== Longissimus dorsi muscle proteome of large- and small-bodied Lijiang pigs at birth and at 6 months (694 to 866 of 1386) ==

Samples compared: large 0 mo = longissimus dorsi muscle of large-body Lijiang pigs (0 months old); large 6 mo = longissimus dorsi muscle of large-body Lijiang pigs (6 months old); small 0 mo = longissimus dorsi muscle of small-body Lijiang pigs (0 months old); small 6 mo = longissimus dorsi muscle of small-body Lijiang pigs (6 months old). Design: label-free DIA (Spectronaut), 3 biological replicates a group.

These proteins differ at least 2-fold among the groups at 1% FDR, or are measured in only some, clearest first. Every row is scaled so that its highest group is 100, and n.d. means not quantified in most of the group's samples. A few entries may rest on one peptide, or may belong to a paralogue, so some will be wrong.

- ARF4 ADP ribosylation factor 4; large 0 mo = 100, large 6 mo = 41, small 0 mo = 87, small 6 mo = 34
- NUDT3 nudix hydrolase 3; large 0 mo = 100, large 6 mo = 40, small 0 mo = 76, small 6 mo = 52
- TAF15 TATA-box binding protein associated factor 15; large 0 mo = 100, large 6 mo = 28, small 0 mo = 59, small 6 mo = 52
- IRF2BP2 interferon regulatory factor 2 binding protein 2; large 0 mo = 100, large 6 mo = 48, small 0 mo = 99, small 6 mo = 42
- SLC25A6 solute carrier family 25 member 6; large 0 mo = 94, large 6 mo = 42, small 0 mo = 100, small 6 mo = 58
- EPB41L2 erythrocyte membrane protein band 4.1 like 2; large 0 mo = 100, large 6 mo = 46, small 0 mo = 98, small 6 mo = 42
- MRPL49 mitochondrial ribosomal protein L49; large 0 mo = 97, large 6 mo = 41, small 0 mo = 100, small 6 mo = 35
- PTBP1 polypyrimidine tract binding protein 1; large 0 mo = 100, large 6 mo = 40, small 0 mo = 92, small 6 mo = 42
- TIMMDC1 translocase of inner mitochondrial membrane domain containing 1; large 0 mo = 67, large 6 mo = 35, small 0 mo = 100, small 6 mo = 30
- SUB1 SUB1 regulator of transcription; large 0 mo = 100, large 6 mo = 32, small 0 mo = 99, small 6 mo = 43
- NFYC nuclear transcription factor Y subunit gamma; large 0 mo = 100, large 6 mo = n.d., small 0 mo = 86, small 6 mo = 37
- FBL fibrillarin; large 0 mo = 74, large 6 mo = 34, small 0 mo = 100, small 6 mo = 45
- JPT1 Jupiter microtubule associated homolog 1; large 0 mo = 32, large 6 mo = 80, small 0 mo = 37, small 6 mo = 100
- DBI Acyl-CoA-binding protein; large 0 mo = 37, large 6 mo = 100, small 0 mo = 50, small 6 mo = 88
- VAPA VAMP associated protein A; large 0 mo = 43, large 6 mo = 83, small 0 mo = 54, small 6 mo = 100
- DR1 down-regulator of transcription 1; large 0 mo = 100, large 6 mo = 32, small 0 mo = 83, small 6 mo = 45
- SUMO1 Small ubiquitin-related modifier 1; large 0 mo = 39, large 6 mo = 100, small 0 mo = 32, small 6 mo = 65
- SRRT serrate, RNA effector molecule; large 0 mo = 100, large 6 mo = 43, small 0 mo = 80, small 6 mo = 48
- PTGR3 prostaglandin reductase 3; large 0 mo = 52, large 6 mo = 49, small 0 mo = 100, small 6 mo = 30
- ITGA1 integrin subunit alpha 1; large 0 mo = 100, large 6 mo = 34, small 0 mo = 90, small 6 mo = 42
- LPL lipoprotein lipase; large 0 mo = 100, large 6 mo = 25, small 0 mo = 71, small 6 mo = n.d.
- SNRPD1 small nuclear ribonucleoprotein D1 polypeptide; large 0 mo = 98, large 6 mo = 35, small 0 mo = 100, small 6 mo = 42
- LMNA lamin A/C; large 0 mo = 100, large 6 mo = 39, small 0 mo = 88, small 6 mo = 44
- H2AC20 H2A clustered histone 20; large 0 mo = 72, large 6 mo = 26, small 0 mo = 100, small 6 mo = 42
- HNRNPM heteroous nuclear ribonucleoprotein M; large 0 mo = 100, large 6 mo = 35, small 0 mo = 74, small 6 mo = 51
- ADI1 acireductone dioxygenase 1; large 0 mo = 37, large 6 mo = 100, small 0 mo = 49, small 6 mo = 68
- CTNNA1 catenin alpha 1; large 0 mo = 100, large 6 mo = 40, small 0 mo = 76, small 6 mo = 49
- PKLR pyruvate kinase L/R; large 0 mo = 31, large 6 mo = 100, small 0 mo = 25, small 6 mo = 60
- MT-CO1 Cytochrome c oxidase subunit 1; large 0 mo = 71, large 6 mo = 42, small 0 mo = 100, small 6 mo = 30
- ARSB arylsulfatase B; large 0 mo = 100, large 6 mo = n.d., small 0 mo = 81, small 6 mo = 21
- RBMS1 RNA binding motif single stranded interacting protein 1; large 0 mo = 100, large 6 mo = 40, small 0 mo = 88, small 6 mo = 29
- CDC42EP1 CDC42 effector protein 1; large 0 mo = 100, large 6 mo = 38, small 0 mo = 89, small 6 mo = 31
- C4orf54 chromosome 4 open reading frame 54; large 0 mo = 30, large 6 mo = 100, small 0 mo = 45, small 6 mo = 89
- SOD3 superoxide dismutase 3; large 0 mo = 43, large 6 mo = 100, small 0 mo = 30, small 6 mo = 92
- ECHS1 enoyl-CoA hydratase, short chain 1; large 0 mo = 96, large 6 mo = 83, small 0 mo = 100, small 6 mo = 43
- PGM2 phosphoglucomutase 2; large 0 mo = 100, large 6 mo = 37, small 0 mo = 95, small 6 mo = 41
- PSPH phosphoserine phosphatase; large 0 mo = 26, large 6 mo = 89, small 0 mo = 37, small 6 mo = 100
- FREM2 FRAS1 related extracellular matrix 2; large 0 mo = 72, large 6 mo = 31, small 0 mo = 100, small 6 mo = 54
- PPP1CA protein phosphatase 1 catalytic subunit alpha; large 0 mo = 47, large 6 mo = 80, small 0 mo = 43, small 6 mo = 100
- BCL2L13 BCL2 like 13; large 0 mo = 39, large 6 mo = 89, small 0 mo = 65, small 6 mo = 100
- CHMP2A charged multivesicular body protein 2A; large 0 mo = 40, large 6 mo = 100, small 0 mo = 39, small 6 mo = 98
- TMEM38B transmembrane protein 38B; large 0 mo = 24, large 6 mo = 60, small 0 mo = 28, small 6 mo = 100
- PPP3R1 protein phosphatase 3 regulatory subunit B, alpha; large 0 mo = 38, large 6 mo = 100, small 0 mo = 44, small 6 mo = 93
- ENSSSCP00000008354.3; large 0 mo = 41, large 6 mo = 81, small 0 mo = 41, small 6 mo = 100
- TRIM63 tripartite motif containing 63; large 0 mo = 56, large 6 mo = 57, small 0 mo = 28, small 6 mo = 100
- ENSSSCP00000050515.1; large 0 mo = 100, large 6 mo = 35, small 0 mo = 67, small 6 mo = 37
- UBE2R2 ubiquitin conjugating enzyme E2 R2; large 0 mo = 48, large 6 mo = 93, small 0 mo = 34, small 6 mo = 100
- MAPRE3 microtubule associated protein RP/EB family member 3; large 0 mo = 42, large 6 mo = 79, small 0 mo = 38, small 6 mo = 100
- GET3 guided entry of tail-anchored proteins factor 3, ATPase; large 0 mo = 41, large 6 mo = 86, small 0 mo = 52, small 6 mo = 100
- F9 coagulation factor IX; large 0 mo = 44, large 6 mo = 93, small 0 mo = 36, small 6 mo = 100
- TIMM44 translocase of inner mitochondrial membrane 44; large 0 mo = 89, large 6 mo = 51, small 0 mo = 100, small 6 mo = 40
- ATP2B4 ATPase plasma membrane Ca2+ transporting 4; large 0 mo = 100, large 6 mo = 42, small 0 mo = 70, small 6 mo = 40
- FUCA1 alpha-L-fucosidase 1; large 0 mo = 100, large 6 mo = 43, small 0 mo = 64, small 6 mo = 38
- PRPF19 pre-mRNA processing factor 19; large 0 mo = 100, large 6 mo = 43, small 0 mo = 79, small 6 mo = 44
- NPM1 nucleophosmin 1; large 0 mo = 100, large 6 mo = 36, small 0 mo = 96, small 6 mo = 49
- PLPP3 phospholipid phosphatase 3; large 0 mo = 100, large 6 mo = 46, small 0 mo = 73, small 6 mo = 25
- VPS13A vacuolar protein sorting 13 homolog A; large 0 mo = 39, large 6 mo = 76, small 0 mo = 41, small 6 mo = 100
- ANP32B acidic nuclear phosphoprotein 32 family member B; large 0 mo = 100, large 6 mo = 33, small 0 mo = 72, small 6 mo = 32
- ENSSSCP00000037262.2; large 0 mo = 28, large 6 mo = 100, small 0 mo = 24, small 6 mo = 70
- ENSSSCP00000073828.2; large 0 mo = 99, large 6 mo = 56, small 0 mo = 100, small 6 mo = 39
- ENSSSCP00000019055.4; large 0 mo = 100, large 6 mo = 48, small 0 mo = 81, small 6 mo = 35
- SH3BGRL3 SH3 domain binding glutamate rich protein like 3; large 0 mo = 100, large 6 mo = 39, small 0 mo = 79, small 6 mo = 36
- RALB RAS like proto-onco B; large 0 mo = 100, large 6 mo = 41, small 0 mo = 77, small 6 mo = 40
- ENDOG endonuclease G; large 0 mo = 87, large 6 mo = 59, small 0 mo = 100, small 6 mo = 33
- MRPL41 mitochondrial ribosomal protein L41; large 0 mo = 85, large 6 mo = 40, small 0 mo = 100, small 6 mo = 35
- ADD1 adducin 1; large 0 mo = 100, large 6 mo = 48, small 0 mo = 81, small 6 mo = 36
- DSP desmoplakin; large 0 mo = 59, large 6 mo = 22, small 0 mo = 100, small 6 mo = 28
- MRPS2 mitochondrial ribosomal protein S2; large 0 mo = 86, large 6 mo = 37, small 0 mo = 100, small 6 mo = 27
- MYPN myopalladin; large 0 mo = 38, large 6 mo = 100, small 0 mo = 51, small 6 mo = 88
- DDX39B Spliceosome RNA helicase DDX39B; large 0 mo = 100, large 6 mo = 44, small 0 mo = 78, small 6 mo = 49
- GPHN gephyrin; large 0 mo = 43, large 6 mo = 100, small 0 mo = 48, small 6 mo = 78
- S100A10 S100 calcium binding protein A10; large 0 mo = 95, large 6 mo = 63, small 0 mo = 100, small 6 mo = 33
- ITGB1 integrin subunit beta 1; large 0 mo = 100, large 6 mo = 40, small 0 mo = 77, small 6 mo = 47
- MPC2 mitochondrial pyruvate carrier 2; large 0 mo = 92, large 6 mo = 46, small 0 mo = 100, small 6 mo = 41
- MGST3 microsomal glutathione S-transferase 3; large 0 mo = 80, large 6 mo = 48, small 0 mo = 100, small 6 mo = 38
- PTP4A2 protein tyrosine phosphatase 4A2; large 0 mo = 45, large 6 mo = 100, small 0 mo = 34, small 6 mo = 62
- LXN latexin; large 0 mo = 100, large 6 mo = 37, small 0 mo = 85, small 6 mo = 40
- ENSSSCP00000038571.2 plasminogen; large 0 mo = 39, large 6 mo = 100, small 0 mo = 36, small 6 mo = 84
- IRS1 insulin receptor substrate 1; large 0 mo = 32, large 6 mo = 100, small 0 mo = 48, small 6 mo = 52
- COX4I1 cytochrome c oxidase subunit 4I1; large 0 mo = 63, large 6 mo = 45, small 0 mo = 100, small 6 mo = 43
- PRDX4 peroxiredoxin 4; large 0 mo = 34, large 6 mo = 100, small 0 mo = 38, small 6 mo = 69
- INA internexin neuronal intermediate filament protein alpha; large 0 mo = 100, large 6 mo = 42, small 0 mo = 67, small 6 mo = 29
- PMPCA peptidase, mitochondrial processing subunit alpha; large 0 mo = 89, large 6 mo = 55, small 0 mo = 100, small 6 mo = 42
- KLHL40 kelch like family member 40; large 0 mo = 37, large 6 mo = 90, small 0 mo = 38, small 6 mo = 100
- LSM2 LSM2 homolog, U6 small nuclear RNA and mRNA degradation associated; large 0 mo = 100, large 6 mo = 57, small 0 mo = 70, small 6 mo = 33
- KRAS KRAS proto-onco, GTPase; large 0 mo = 100, large 6 mo = 47, small 0 mo = 67, small 6 mo = 34
- NOP56 NOP56 ribonucleoprotein; large 0 mo = 99, large 6 mo = 40, small 0 mo = 100, small 6 mo = 56
- OSTC oligosaccharyltransferase complex non-catalytic subunit; large 0 mo = 33, large 6 mo = 100, small 0 mo = 73, small 6 mo = 100
- CD47 CD47 molecule; large 0 mo = 100, large 6 mo = 37, small 0 mo = 79, small 6 mo = 43
- COPS7A COP9 signalosome subunit 7A; large 0 mo = 42, large 6 mo = 100, small 0 mo = 56, small 6 mo = 99
- PECAM1 platelet and endothelial cell adhesion molecule 1; large 0 mo = 100, large 6 mo = 43, small 0 mo = 61, small 6 mo = 42
- CNN3 calponin 3; large 0 mo = 100, large 6 mo = 43, small 0 mo = 77, small 6 mo = 38
- STRN4 striatin 4; large 0 mo = 100, large 6 mo = 44, small 0 mo = 94, small 6 mo = 34
- SPON1 spondin 1; large 0 mo = 100, large 6 mo = 38, small 0 mo = 85, small 6 mo = 28
- HSPA8 heat shock protein family A (Hsp70) member 8; large 0 mo = 40, large 6 mo = 95, small 0 mo = 48, small 6 mo = 100
- ENSSSCP00000023570.2 DNA topoisomerase I; large 0 mo = 68, large 6 mo = 30, small 0 mo = 100, small 6 mo = 49
- DECR1 2,4-dienoyl-CoA reductase 1; large 0 mo = 78, large 6 mo = 38, small 0 mo = 100, small 6 mo = 40
- CDC5L cell division cycle 5 like; large 0 mo = 100, large 6 mo = 40, small 0 mo = 97, small 6 mo = 29
- HNRNPA2B1 heterogeneous nuclear ribonucleoprotein A2/B1; large 0 mo = 100, large 6 mo = 43, small 0 mo = 98, small 6 mo = 50
- RGN regucalcin; large 0 mo = 30, large 6 mo = 68, small 0 mo = 47, small 6 mo = 100
- PGRMC1 Membrane-associated progesterone receptor component 1; large 0 mo = 100, large 6 mo = 47, small 0 mo = 77, small 6 mo = 33
- GRB2 growth factor receptor bound protein 2; large 0 mo = 42, large 6 mo = 84, small 0 mo = 42, small 6 mo = 100
- QKI QKI, KH domain containing RNA binding; large 0 mo = 100, large 6 mo = 46, small 0 mo = 91, small 6 mo = 42
- PI16 peptidase inhibitor 16; large 0 mo = 29, large 6 mo = 100, small 0 mo = 31, small 6 mo = 37
- ACP1 Low molecular weight phosphotyrosine protein phosphatase; large 0 mo = 26, large 6 mo = 87, small 0 mo = 41, small 6 mo = 100
- CAV2 Caveolin-2; large 0 mo = 100, large 6 mo = 42, small 0 mo = 76, small 6 mo = 40
- RBKS ribokinase; large 0 mo = 38, large 6 mo = 46, small 0 mo = 26, small 6 mo = 100
- FPGT fucose-1-phosphate guanylyltransferase; large 0 mo = 34, large 6 mo = 55, small 0 mo = 45, small 6 mo = 100
- HMGB2 high mobility group box 2; large 0 mo = 100, large 6 mo = 31, small 0 mo = 59, small 6 mo = 37
- ENSSSCP00000059022.1; large 0 mo = n.d., large 6 mo = 100, small 0 mo = 31, small 6 mo = 84
- CTDNEP1 CTD nuclear envelope phosphatase 1; large 0 mo = 38, large 6 mo = 100, small 0 mo = 38, small 6 mo = 71
- EHD4 EH domain containing 4; large 0 mo = 100, large 6 mo = 43, small 0 mo = 78, small 6 mo = 44
- HNRNPH1 heteroous nuclear ribonucleoprotein H1; large 0 mo = 100, large 6 mo = 39, small 0 mo = 83, small 6 mo = 50
- PRKAA2 5'-AMP-activated protein kinase catalytic subunit alpha-2; large 0 mo = 44, large 6 mo = 100, small 0 mo = 42, small 6 mo = 95
- DAB2 DAB adaptor protein 2; large 0 mo = 100, large 6 mo = 74, small 0 mo = 61, small 6 mo = 27
- MRPL4 mitochondrial ribosomal protein L4; large 0 mo = 56, large 6 mo = 26, small 0 mo = 100, small 6 mo = 28
- SMC3 structural maintenance of chromosomes 3; large 0 mo = 100, large 6 mo = 46, small 0 mo = 85, small 6 mo = 44
- ENSSSCP00000041317.1 small nuclear ribonucleoprotein polypeptide B2; large 0 mo = 100, large 6 mo = 36, small 0 mo = 94, small 6 mo = 40
- TMEM38A transmembrane protein 38A; large 0 mo = 42, large 6 mo = 100, small 0 mo = 55, small 6 mo = 100
- ITPA inosine triphosphatase; large 0 mo = 100, large 6 mo = 62, small 0 mo = 81, small 6 mo = 35
- MON1A MON1 homolog A, secretory trafficking associated; large 0 mo = 47, large 6 mo = 100, small 0 mo = 39, small 6 mo = 100
- BST1 bone marrow stromal cell antigen 1; large 0 mo = 87, large 6 mo = 100, small 0 mo = 35, small 6 mo = 86
- GNAI2 G protein subunit alpha i2; large 0 mo = 100, large 6 mo = 44, small 0 mo = 77, small 6 mo = 40
- ILRUN inflammation and lipid regulator with UBA-like and NBR1-like domains; large 0 mo = 24, large 6 mo = 100, small 0 mo = 53, small 6 mo = 70
- ABCB6 ATP binding cassette subfamily B member 6 (Langereis blood group); large 0 mo = 41, large 6 mo = 90, small 0 mo = 40, small 6 mo = 100
- S100A6 S100 calcium binding protein A6; large 0 mo = 100, large 6 mo = 54, small 0 mo = 51, small 6 mo = 25
- MICU2 mitochondrial calcium uptake 2; large 0 mo = 100, large 6 mo = 60, small 0 mo = 93, small 6 mo = 44
- THTPA thiamine triphosphatase; large 0 mo = 50, large 6 mo = 26, small 0 mo = 100, small 6 mo = 76
- LAMC1 laminin subunit gamma 1; large 0 mo = 100, large 6 mo = 35, small 0 mo = 100, small 6 mo = 50
- ENSSSCP00000008556.5 hydroxyacylglutathione hydrolase; large 0 mo = 38, large 6 mo = 80, small 0 mo = 42, small 6 mo = 100
- RDH14 retinol dehydrogenase 14; large 0 mo = 35, large 6 mo = 95, small 0 mo = 50, small 6 mo = 100
- ENSSSCP00000045784.2; large 0 mo = n.d., large 6 mo = 100, small 0 mo = 28, small 6 mo = 62
- ENSSSCP00000060490.1 oxidative stress responsive kinase 1; large 0 mo = 51, large 6 mo = 96, small 0 mo = 47, small 6 mo = 100
- ENSSSCP00000071117.2; large 0 mo = 100, large 6 mo = 47, small 0 mo = 67, small 6 mo = 26
- ENSSSCP00000009234.3; large 0 mo = n.d., large 6 mo = 72, small 0 mo = 30, small 6 mo = 100
- PYM1 PYM homolog 1, exon junction complex associated factor; large 0 mo = 100, large 6 mo = 72, small 0 mo = 100, small 6 mo = 34
- ALDH1A3 aldehyde dehydrogenase 1 family member A3; large 0 mo = 30, large 6 mo = 100, small 0 mo = 33, small 6 mo = 79
- SHMT1 serine hydroxymethyltransferase 1; large 0 mo = 100, large 6 mo = 57, small 0 mo = 99, small 6 mo = 37
- DHRS7B dehydrogenase/reductase 7B; large 0 mo = 44, large 6 mo = 73, small 0 mo = 50, small 6 mo = 100
- TAGLN3 transgelin 3; large 0 mo = 100, large 6 mo = 30, small 0 mo = 61, small 6 mo = 43
- CUL5 cullin 5; large 0 mo = 47, large 6 mo = 97, small 0 mo = 52, small 6 mo = 100
- KRT18 keratin 18; large 0 mo = 100, large 6 mo = 71, small 0 mo = 87, small 6 mo = 26
- PELP1 proline, glutamate and leucine rich protein 1; large 0 mo = 100, large 6 mo = 25, small 0 mo = 95, small 6 mo = 32
- DENR density regulated re-initiation and release factor; large 0 mo = 36, large 6 mo = 83, small 0 mo = 56, small 6 mo = 100
- HNRNPH2 heterogeneous nuclear ribonucleoprotein H2; large 0 mo = 100, large 6 mo = 47, small 0 mo = 71, small 6 mo = 37
- GPRC5C G protein-coupled receptor class C group 5 member C; large 0 mo = 29, large 6 mo = 71, small 0 mo = 34, small 6 mo = 100
- RAVER1 ribonucleoprotein, PTB binding 1; large 0 mo = 100, large 6 mo = 44, small 0 mo = 77, small 6 mo = 31
- PPP1R3D protein phosphatase 1 regulatory subunit 3D; large 0 mo = 48, large 6 mo = 96, small 0 mo = 36, small 6 mo = 100
- DEPTOR DEP domain containing MTOR interacting protein; large 0 mo = 28, large 6 mo = 100, small 0 mo = 37, small 6 mo = 66
- SEPTIN11 septin 11; large 0 mo = 100, large 6 mo = 45, small 0 mo = 87, small 6 mo = 46
- ENSSSCP00000031657.2; large 0 mo = 32, large 6 mo = 100, small 0 mo = 36, small 6 mo = 77
- PSMA2 proteasome 20S subunit alpha 2; large 0 mo = 41, large 6 mo = 90, small 0 mo = 46, small 6 mo = 100
- RUVBL2 RuvB like AAA ATPase 2; large 0 mo = 100, large 6 mo = 46, small 0 mo = 86, small 6 mo = 52
- CPSF6 cleavage and polyadenylation specific factor 6; large 0 mo = 100, large 6 mo = 34, small 0 mo = 78, small 6 mo = 36
- MYOT myotilin; large 0 mo = 43, large 6 mo = 100, small 0 mo = 47, small 6 mo = 89
- LVRN laeverin; large 0 mo = 100, large 6 mo = 40, small 0 mo = 83, small 6 mo = 31
- SLC3A2 solute carrier family 3 member 2; large 0 mo = 27, large 6 mo = 41, small 0 mo = 37, small 6 mo = 100
- HNRNPC heterogeneous nuclear ribonucleoprotein C; large 0 mo = 94, large 6 mo = 46, small 0 mo = 100, small 6 mo = 49
- TRMT5 tRNA methyltransferase 5; large 0 mo = 66, large 6 mo = n.d., small 0 mo = 100, small 6 mo = 25
- ARL3 ADP-ribosylation factor-like protein 3; large 0 mo = 100, large 6 mo = 48, small 0 mo = 92, small 6 mo = 44
- ENSSSCP00000059047.1; large 0 mo = 41, large 6 mo = 84, small 0 mo = 47, small 6 mo = 100
- HSPB8 heat shock protein family B (small) member 8; large 0 mo = 35, large 6 mo = 68, small 0 mo = 39, small 6 mo = 100
- SMAD4 Mothers against decapentaplegic homolog 4; large 0 mo = 43, large 6 mo = 90, small 0 mo = 45, small 6 mo = 100
- EIF4E3 eukaryotic translation initiation factor 4E family member 3; large 0 mo = 25, large 6 mo = 51, small 0 mo = 34, small 6 mo = 100
- ENSSSCP00000079760.1; large 0 mo = 100, large 6 mo = 43, small 0 mo = 73, small 6 mo = 41
- RAE1 mRNA export factor; large 0 mo = 100, large 6 mo = 42, small 0 mo = 92, small 6 mo = 49
- PSMB4 proteasome 20S subunit beta 4; large 0 mo = 47, large 6 mo = 99, small 0 mo = 51, small 6 mo = 100
- SUGT1 SGT1 homolog, MIS12 kinetochore complex assembly cochaperone; large 0 mo = 43, large 6 mo = 70, small 0 mo = 48, small 6 mo = 100
- ENSSSCP00000057274.1; large 0 mo = 100, large 6 mo = 42, small 0 mo = 90, small 6 mo = 42
- MRPL11 mitochondrial ribosomal protein L11; large 0 mo = 78, large 6 mo = 53, small 0 mo = 100, small 6 mo = 37
- SLC25A42 solute carrier family 25 member 42; large 0 mo = 100, large 6 mo = 31, small 0 mo = 85, small 6 mo = 31
- ENSSSCP00000047252.1; large 0 mo = 71, large 6 mo = 28, small 0 mo = 100, small 6 mo = 59
- PSMA7 proteasome 20S subunit alpha 7; large 0 mo = 43, large 6 mo = 91, small 0 mo = 47, small 6 mo = 100